== Phosphosite levels in FLCN-positive and FLCN-knockout human RPTEC/TERT1 renal tubular cells and HCT116 cells ==

Phosphopeptides were enriched with titanium dioxide from lysates of human renal proximal tubular epithelial cells (RPTEC/TERT1) and measured by label-free mass spectrometry. One group had intact folliculin (FLCN), the Birt–Hogg–Dubé tumour suppressor. The other consisted of CRISPR FLCN-knockout clones made on a TP53-knockout background. The colorectal cancer line HCT116 was processed in parallel as an unrelated reference.

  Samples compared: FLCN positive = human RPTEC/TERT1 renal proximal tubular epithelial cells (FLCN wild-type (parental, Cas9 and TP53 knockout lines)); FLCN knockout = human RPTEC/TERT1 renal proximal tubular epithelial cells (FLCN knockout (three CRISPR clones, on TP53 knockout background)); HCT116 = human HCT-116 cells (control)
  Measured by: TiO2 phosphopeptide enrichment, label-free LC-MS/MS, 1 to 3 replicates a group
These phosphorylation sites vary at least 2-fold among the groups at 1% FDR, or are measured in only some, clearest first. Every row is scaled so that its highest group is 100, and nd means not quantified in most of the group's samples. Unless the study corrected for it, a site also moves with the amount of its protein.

  Hepatocyte nuclear factor 1-beta (HNF1B S80) [P35680] [FLCN positive = 100, FLCN knockout = 73, HCT116 = <1]
  Hepatocyte nuclear factor 1-beta (HNF1B S75) [P35680] [FLCN positive = 100, FLCN knockout = 73, HCT116 = <1]
  Neuroblast differentiation-associated protein AHNAK (AHNAK S2397) [Q09666] [FLCN positive = 100, FLCN knockout = 91, HCT116 = <1]
  F-BAR domain only protein 2 (FCHO2 S387) [Q0JRZ9] [FLCN positive = 90, FLCN knockout = 100, HCT116 = <1]
  Neuroblast differentiation-associated protein AHNAK (AHNAK S5782) [Q09666] [FLCN positive = 96, FLCN knockout = 100, HCT116 = 1]

Phosphorylation of HNF1B at Ser75 and Ser80 is strong in both renal tubular groups and barely detected in HCT116. This fits HNF1B being a kidney epithelial transcription factor.